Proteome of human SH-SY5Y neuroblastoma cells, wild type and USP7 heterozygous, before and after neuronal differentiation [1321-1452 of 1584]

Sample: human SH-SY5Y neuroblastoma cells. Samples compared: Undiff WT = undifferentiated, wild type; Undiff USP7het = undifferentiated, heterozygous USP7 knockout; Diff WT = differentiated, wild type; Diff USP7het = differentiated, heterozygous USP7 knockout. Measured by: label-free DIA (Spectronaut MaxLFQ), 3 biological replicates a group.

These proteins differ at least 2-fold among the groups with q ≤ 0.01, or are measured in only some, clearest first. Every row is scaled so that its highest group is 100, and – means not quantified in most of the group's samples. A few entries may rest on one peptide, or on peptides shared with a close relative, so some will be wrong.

- GEMIN4, Gem-associated protein 4  Undiff WT = 100, Undiff USP7het = 92, Diff WT = 49, Diff USP7het = 52
- HIF1AN, Hypoxia-inducible factor 1-alpha inhibitor  Undiff WT = 46, Undiff USP7het = 41, Diff WT = 100, Diff USP7het = 83
- PNPLA8, Calcium-independent phospholipase A2-gamma  Undiff WT = 47, Undiff USP7het = 64, Diff WT = 88, Diff USP7het = 100
- SCLY, Selenocysteine lyase  Undiff WT = 34, Undiff USP7het = 53, Diff WT = 74, Diff USP7het = 100
- RELCH, RAB11-binding protein RELCH  Undiff WT = 45, Undiff USP7het = 59, Diff WT = 92, Diff USP7het = 100
- BCAS3, BCAS3 microtubule associated cell migration factor  Undiff WT = 32, Undiff USP7het = 47, Diff WT = 86, Diff USP7het = 100
- MPDU1, Mannose-P-dolichol utilization defect 1 protein  Undiff WT = 46, Undiff USP7het = 51, Diff WT = 72, Diff USP7het = 100
- MKLN1, Muskelin  Undiff WT = 32, Undiff USP7het = 48, Diff WT = 29, Diff USP7het = 100
- ENDOD1, Endonuclease domain-containing 1 protein  Undiff WT = 48, Undiff USP7het = 100, Diff WT = 43, Diff USP7het = 60
- COMT, Catechol O-methyltransferase  Undiff WT = 100, Undiff USP7het = 93, Diff WT = 55, Diff USP7het = 41
- RBMS2, RNA-binding motif, single-stranded-interacting protein 2  Undiff WT = 42, Undiff USP7het = 55, Diff WT = 80, Diff USP7het = 100
- ELMO2, Engulfment and cell motility protein 2  Undiff WT = 50, Undiff USP7het = 59, Diff WT = 60, Diff USP7het = 100
- SPC25, Kinetochore protein Spc25  Undiff WT = 99, Undiff USP7het = 100, Diff WT = 70, Diff USP7het = 50
- MAK16, Protein MAK16 homolog  Undiff WT = 100, Undiff USP7het = 78, Diff WT = 53, Diff USP7het = 47
- KNTC1, Kinetochore-associated protein 1  Undiff WT = 100, Undiff USP7het = 60, Diff WT = 53, Diff USP7het = 47
- CMTM4, CKLF-like MARVEL transmembrane domain-containing protein 4  Undiff WT = 50, Undiff USP7het = 40, Diff WT = 98, Diff USP7het = 100
- SUMF1, Formylglycine-generating enzyme  Undiff WT = 84, Undiff USP7het = 100, Diff WT = 33, Diff USP7het = 35
- KIF15, Kinesin-like protein KIF15  Undiff WT = 95, Undiff USP7het = 100, Diff WT = 37, Diff USP7het = 64
- FKBP1B, Peptidyl-prolyl cis-trans isomerase FKBP1B  Undiff WT = 78, Undiff USP7het = 100, Diff WT = 47, Diff USP7het = 44
- ZWINT, Outer kinetochore KNL1 complex subunit ZWINT  Undiff WT = 100, Undiff USP7het = 75, Diff WT = 31, Diff USP7het = 57
- HEATR5B, HEAT repeat-containing protein 5B  Undiff WT = 35, Undiff USP7het = 64, Diff WT = 41, Diff USP7het = 100
- PDZD8, PDZ domain-containing protein 8  Undiff WT = 38, Undiff USP7het = 48, Diff WT = 73, Diff USP7het = 100
- PCOLCE, Procollagen C-endopeptidase enhancer 1  Undiff WT = 39, Undiff USP7het = 52, Diff WT = 76, Diff USP7het = 100
- DOLK, Dolichol kinase  Undiff WT = 83, Undiff USP7het = 100, Diff WT = 30, Diff USP7het = –
- IL17RD, Interleukin-17 receptor D  Undiff WT = –, Undiff USP7het = –, Diff WT = 100, Diff USP7het = 31
- SFT2D2, Vesicle transport protein SFT2B  Undiff WT = 100, Undiff USP7het = 94, Diff WT = 74, Diff USP7het = 47
- ANLN, Anillin  Undiff WT = 86, Undiff USP7het = 100, Diff WT = 44, Diff USP7het = 60
- TMEM192, Transmembrane protein 192  Undiff WT = 48, Undiff USP7het = 72, Diff WT = 86, Diff USP7het = 100
- BET1, BET1 homolog  Undiff WT = 100, Undiff USP7het = 89, Diff WT = 51, Diff USP7het = 46
- INTS6, Integrator complex subunit 6  Undiff WT = 41, Undiff USP7het = 47, Diff WT = 100, Diff USP7het = 71
- ERVK3-1, Isoform of B3KNS4, Endogenous retrovirus group K3 member 1  Undiff WT = 52, Undiff USP7het = 41, Diff WT = 75, Diff USP7het = 100
- ASRGL1, Isoaspartyl peptidase/L-asparaginase  Undiff WT = –, Undiff USP7het = –, Diff WT = 100, Diff USP7het = 46
- GCDH, Glutaryl-CoA dehydrogenase, mitochondrial  Undiff WT = 72, Undiff USP7het = 49, Diff WT = 93, Diff USP7het = 100
- TIMM9, Mitochondrial import inner membrane translocase subunit Tim9  Undiff WT = 64, Undiff USP7het = 45, Diff WT = 89, Diff USP7het = 100
- BBLN, Bublin coiled-coil protein  Undiff WT = 45, Undiff USP7het = 59, Diff WT = 87, Diff USP7het = 100
- BCKDHB, 2-oxoisovalerate dehydrogenase subunit beta, mitochondrial  Undiff WT = 82, Undiff USP7het = 100, Diff WT = 42, Diff USP7het = –
- RHOT1, Mitochondrial Rho GTPase 1  Undiff WT = 50, Undiff USP7het = 52, Diff WT = 91, Diff USP7het = 100
- ERGIC2, Endoplasmic reticulum-Golgi intermediate compartment protein 2  Undiff WT = 55, Undiff USP7het = 100, Diff WT = 33, Diff USP7het = 43
- EIF5A, Eukaryotic translation initiation factor 5A-1  Undiff WT = 100, Undiff USP7het = 90, Diff WT = 54, Diff USP7het = 44
- UTP11, Probable U3 small nucleolar RNA-associated protein 11  Undiff WT = 83, Undiff USP7het = 100, Diff WT = 37, Diff USP7het = 60
- PCGF2, Polycomb group RING finger protein 2  Undiff WT = 43, Undiff USP7het = 42, Diff WT = 95, Diff USP7het = 100
- SLC29A1, Equilibrative nucleoside transporter 1  Undiff WT = 72, Undiff USP7het = 64, Diff WT = 37, Diff USP7het = 100
- RABEP2, Rab GTPase-binding effector protein 2  Undiff WT = 50, Undiff USP7het = 68, Diff WT = 89, Diff USP7het = 100
- NR2C2, Nuclear receptor subfamily 2 group C member 2  Undiff WT = 50, Undiff USP7het = 58, Diff WT = 92, Diff USP7het = 100
- PRMT6, Protein arginine N-methyltransferase 6  Undiff WT = 49, Undiff USP7het = 52, Diff WT = 74, Diff USP7het = 100
- DDX52, Probable ATP-dependent RNA helicase DDX52  Undiff WT = 100, Undiff USP7het = 97, Diff WT = 33, Diff USP7het = 41
- CHST14, Carbohydrate sulfotransferase 14  Undiff WT = 94, Undiff USP7het = 100, Diff WT = 43, Diff USP7het = 61
- CCDC134, Coiled-coil domain-containing protein 134  Undiff WT = 100, Undiff USP7het = 89, Diff WT = 62, Diff USP7het = 36
- IGFBP3, Insulin-like growth factor-binding protein 3  Undiff WT = 55, Undiff USP7het = 100, Diff WT = 44, Diff USP7het = –
- DDX47, Probable ATP-dependent RNA helicase DDX47  Undiff WT = 100, Undiff USP7het = 89, Diff WT = 54, Diff USP7het = 42
- PCF11, Pre-mRNA cleavage complex 2 protein Pcf11  Undiff WT = 47, Undiff USP7het = 67, Diff WT = 100, Diff USP7het = 94
- LSM1, U6 snRNA-associated Sm-like protein LSm1  Undiff WT = 71, Undiff USP7het = 71, Diff WT = 100, Diff USP7het = 41
- RBM3, RNA-binding protein 3  Undiff WT = 100, Undiff USP7het = 72, Diff WT = 82, Diff USP7het = 47
- TIPIN, TIMELESS-interacting protein  Undiff WT = 100, Undiff USP7het = 70, Diff WT = 54, Diff USP7het = 36
- ASCC1, Activating signal cointegrator 1 complex subunit 1  Undiff WT = 93, Undiff USP7het = 100, Diff WT = 57, Diff USP7het = 48
- VPS8, Vacuolar protein sorting-associated protein 8 homolog  Undiff WT = 50, Undiff USP7het = 59, Diff WT = 98, Diff USP7het = 100
- VEZF1, Vascular endothelial zinc finger 1  Undiff WT = 62, Undiff USP7het = 48, Diff WT = 100, Diff USP7het = 81
- SYN1, Synapsin-1  Undiff WT = –, Undiff USP7het = –, Diff WT = 100, Diff USP7het = 39
- TJP2, Tight junction protein 2  Undiff WT = 68, Undiff USP7het = 100, Diff WT = –, Diff USP7het = –
- PSMG1, Proteasome assembly chaperone 1  Undiff WT = 86, Undiff USP7het = 100, Diff WT = 45, Diff USP7het = 71
- SLC25A15, Mitochondrial ornithine transporter 1  Undiff WT = 65, Undiff USP7het = 100, Diff WT = 41, Diff USP7het = –
- ADPRS, ADP-ribosylhydrolase ARH3  Undiff WT = 55, Undiff USP7het = 47, Diff WT = 100, Diff USP7het = 80
- NFATC2IP, NFATC2-interacting protein  Undiff WT = 100, Undiff USP7het = 78, Diff WT = 38, Diff USP7het = –
- RPL26L1, Ribosomal protein uL24-like  Undiff WT = 100, Undiff USP7het = 95, Diff WT = 58, Diff USP7het = 47
- FCHSD1, F-BAR and double SH3 domains protein 1  Undiff WT = –, Undiff USP7het = –, Diff WT = 42, Diff USP7het = 100
- CD47, Leukocyte surface antigen CD47  Undiff WT = 44, Undiff USP7het = 100, Diff WT = 66, Diff USP7het = 97
- DCP1B, mRNA-decapping enzyme 1B  Undiff WT = 42, Undiff USP7het = 50, Diff WT = 97, Diff USP7het = 100
- SPG21, Maspardin  Undiff WT = 38, Undiff USP7het = 47, Diff WT = 100, Diff USP7het = 71
- ZFYVE19, Abscission/NoCut checkpoint regulator  Undiff WT = 42, Undiff USP7het = 74, Diff WT = 67, Diff USP7het = 100
- MED30, Mediator of RNA polymerase II transcription subunit 30  Undiff WT = 55, Undiff USP7het = 47, Diff WT = 100, Diff USP7het = 97
- INTS2, Integrator complex subunit 2  Undiff WT = 61, Undiff USP7het = 34, Diff WT = 71, Diff USP7het = 100
- RAB27B, Ras-related protein Rab-27B  Undiff WT = –, Undiff USP7het = –, Diff WT = 100, Diff USP7het = 49
- SLC35F5, Solute carrier family 35 member F5  Undiff WT = 99, Undiff USP7het = 100, Diff WT = –, Diff USP7het = 38
- PRKRIP1, PRKR-interacting protein 1  Undiff WT = –, Undiff USP7het = 45, Diff WT = 76, Diff USP7het = 100
- ANKRD44, Serine/threonine-protein phosphatase 6 regulatory ankyrin repeat subunit B  Undiff WT = 80, Undiff USP7het = 100, Diff WT = 53, Diff USP7het = 40
- KIDINS220, Kinase D-interacting substrate of 220 kDa  Undiff WT = 78, Undiff USP7het = 100, Diff WT = 49, Diff USP7het = 64
- TGFB1I1, Transforming growth factor beta-1-induced transcript 1 protein  Undiff WT = 73, Undiff USP7het = 100, Diff WT = 33, Diff USP7het = 50
- SEL1L, Protein sel-1 homolog 1  Undiff WT = 47, Undiff USP7het = 73, Diff WT = 100, Diff USP7het = 98
- CPOX, Oxygen-dependent coproporphyrinogen-III oxidase, mitochondrial  Undiff WT = 53, Undiff USP7het = 45, Diff WT = 100, Diff USP7het = 95
- GNB4, Guanine nucleotide-binding protein subunit beta-4  Undiff WT = 49, Undiff USP7het = 71, Diff WT = 65, Diff USP7het = 100
- UBE4A, Ubiquitin conjugation factor E4 A  Undiff WT = 46, Undiff USP7het = 63, Diff WT = 89, Diff USP7het = 100
- UBE2D1/UBE2D4, Ubiquitin-conjugating enzyme E2 D1  Undiff WT = 49, Undiff USP7het = 40, Diff WT = 100, Diff USP7het = 47
- RFX2/RFX3, DNA-binding protein RFX2  Undiff WT = 84, Undiff USP7het = 40, Diff WT = 100, Diff USP7het = 93
- TMSB15A/TMSB15B, Thymosin beta-15A  Undiff WT = 54, Undiff USP7het = 46, Diff WT = 99, Diff USP7het = 100
- FUT11, GDP-fucose protein O-fucosyltransferase 4  Undiff WT = 33, Undiff USP7het = 34, Diff WT = 67, Diff USP7het = 100
- MGST3, Glutathione S-transferase 3, mitochondrial  Undiff WT = 40, Undiff USP7het = 100, Diff WT = 58, Diff USP7het = 34
- NPC1, NPC intracellular cholesterol transporter 1  Undiff WT = 52, Undiff USP7het = 48, Diff WT = 84, Diff USP7het = 100
- SHD, SH2 domain-containing adapter protein D  Undiff WT = 52, Undiff USP7het = 47, Diff WT = 100, Diff USP7het = 95
- PUDP, Pseudouridine-5'-phosphatase  Undiff WT = 38, Undiff USP7het = 65, Diff WT = 62, Diff USP7het = 100
- DDX10, Probable ATP-dependent RNA helicase DDX10  Undiff WT = 100, Undiff USP7het = 87, Diff WT = 47, Diff USP7het = 47
- HTATSF1, 17S U2 SnRNP complex component HTATSF1  Undiff WT = 83, Undiff USP7het = 47, Diff WT = 100, Diff USP7het = 66
- SCML2, Sex comb on midleg-like protein 2  Undiff WT = 74, Undiff USP7het = 45, Diff WT = 100, Diff USP7het = 85
- TUBB4A, Isoform of P04350, Tubulin beta chain  Undiff WT = 100, Undiff USP7het = –, Diff WT = 36, Diff USP7het = –
- CENPF, Centromere protein F  Undiff WT = 100, Undiff USP7het = 58, Diff WT = 51, Diff USP7het = 47
- TRABD, TraB domain-containing protein  Undiff WT = 98, Undiff USP7het = 100, Diff WT = –, Diff USP7het = 44
- MACO1, Macoilin  Undiff WT = 36, Undiff USP7het = 42, Diff WT = 100, Diff USP7het = 93
- RANBP9, Ran-binding protein 9  Undiff WT = 39, Undiff USP7het = 57, Diff WT = 85, Diff USP7het = 100
- EXOSC4, Exosome complex component RRP41  Undiff WT = 100, Undiff USP7het = 87, Diff WT = 69, Diff USP7het = 50
- POTEF, POTE ankyrin domain family member F  Undiff WT = 78, Undiff USP7het = 100, Diff WT = 46, Diff USP7het = 37
- PSMB3, Proteasome subunit beta type-3  Undiff WT = 39, Undiff USP7het = 64, Diff WT = 91, Diff USP7het = 100
- MOCS2, Molybdopterin synthase catalytic subunit  Undiff WT = 71, Undiff USP7het = 100, Diff WT = 63, Diff USP7het = 40
- TATDN3, Deoxyribonuclease TATDN3  Undiff WT = 37, Undiff USP7het = 46, Diff WT = 46, Diff USP7het = 100
- ARL14EP, ARL14 effector protein  Undiff WT = 35, Undiff USP7het = 40, Diff WT = 88, Diff USP7het = 100
- TMEM132A, Transmembrane protein 132A  Undiff WT = 33, Undiff USP7het = 34, Diff WT = 44, Diff USP7het = 100
- GULP1, PTB domain-containing engulfment adapter protein 1  Undiff WT = 90, Undiff USP7het = 100, Diff WT = 44, Diff USP7het = 70
- FMNL3, Formin-like protein 3  Undiff WT = 35, Undiff USP7het = 72, Diff WT = 63, Diff USP7het = 100
- SPR, Sepiapterin reductase  Undiff WT = 57, Undiff USP7het = 100, Diff WT = 50, Diff USP7het = 46
- AK6, Adenylate kinase isoenzyme 6  Undiff WT = 100, Undiff USP7het = 96, Diff WT = 41, Diff USP7het = 78
- TMEM108, Transmembrane protein 108  Undiff WT = 75, Undiff USP7het = 100, Diff WT = –, Diff USP7het = 38
- DDHD2, Triacylglycerol hydrolase DDHD2  Undiff WT = –, Undiff USP7het = 44, Diff WT = 94, Diff USP7het = 100
- ASF1A, Histone chaperone ASF1A  Undiff WT = 100, Undiff USP7het = 53, Diff WT = 54, Diff USP7het = 39
- GOLGA7, Golgin subfamily A member 7  Undiff WT = 48, Undiff USP7het = 60, Diff WT = 72, Diff USP7het = 100
- ACSF2, Medium-chain acyl-CoA ligase ACSF2, mitochondrial  Undiff WT = 95, Undiff USP7het = 100, Diff WT = 46, Diff USP7het = 64
- NARF, Nuclear prelamin A recognition factor  Undiff WT = 71, Undiff USP7het = 35, Diff WT = 53, Diff USP7het = 100
- ZNHIT2, Zinc finger HIT domain-containing protein 2  Undiff WT = 100, Undiff USP7het = 81, Diff WT = 46, Diff USP7het = 56
- GIT2, ARF GTPase-activating protein GIT2  Undiff WT = 49, Undiff USP7het = 52, Diff WT = 100, Diff USP7het = 87
- PNMA2, Paraneoplastic antigen Ma2  Undiff WT = 82, Undiff USP7het = 35, Diff WT = 100, Diff USP7het = 91
- NOSIP, Nitric oxide synthase-interacting protein  Undiff WT = 100, Undiff USP7het = 81, Diff WT = 64, Diff USP7het = 50
- ELP6, Elongator complex protein 6  Undiff WT = 59, Undiff USP7het = 40, Diff WT = 100, Diff USP7het = 93
- ANKLE2, Ankyrin repeat and LEM domain-containing protein 2  Undiff WT = 46, Undiff USP7het = 47, Diff WT = 100, Diff USP7het = 95
- MADD, MAP kinase-activating death domain protein  Undiff WT = 38, Undiff USP7het = 50, Diff WT = 58, Diff USP7het = 100
- Mgu, Uroporphyrinogen-III synthase  Undiff WT = 40, Undiff USP7het = 49, Diff WT = 81, Diff USP7het = 100
- FARS2, Phenylalanine--tRNA ligase, mitochondrial  Undiff WT = 50, Undiff USP7het = 50, Diff WT = 86, Diff USP7het = 100
- JUND, Transcription factor JunD  Undiff WT = 39, Undiff USP7het = 78, Diff WT = 100, Diff USP7het = 90
- LAMP1, Lysosome-associated membrane glycoprotein 1  Undiff WT = 48, Undiff USP7het = 66, Diff WT = 96, Diff USP7het = 100
- ARVCF, Splicing regulator ARVCF  Undiff WT = 77, Undiff USP7het = 100, Diff WT = 63, Diff USP7het = 44
- FBXO7, F-box only protein 7  Undiff WT = 47, Undiff USP7het = 53, Diff WT = 94, Diff USP7het = 100
- MRPL1, Large ribosomal subunit protein uL1m  Undiff WT = 100, Undiff USP7het = 73, Diff WT = 86, Diff USP7het = 47
- TMED1, Transmembrane emp24 domain-containing protein 1  Undiff WT = 62, Undiff USP7het = 100, Diff WT = 40, Diff USP7het = 62
- FGFR1OP2, FGFR1 oncogene partner 2  Undiff WT = –, Undiff USP7het = 36, Diff WT = 57, Diff USP7het = 100
- CTBS, Di-N-acetylchitobiase  Undiff WT = 37, Undiff USP7het = 44, Diff WT = 55, Diff USP7het = 100
- MRPL53, Large ribosomal subunit protein mL53  Undiff WT = 100, Undiff USP7het = 74, Diff WT = 64, Diff USP7het = 50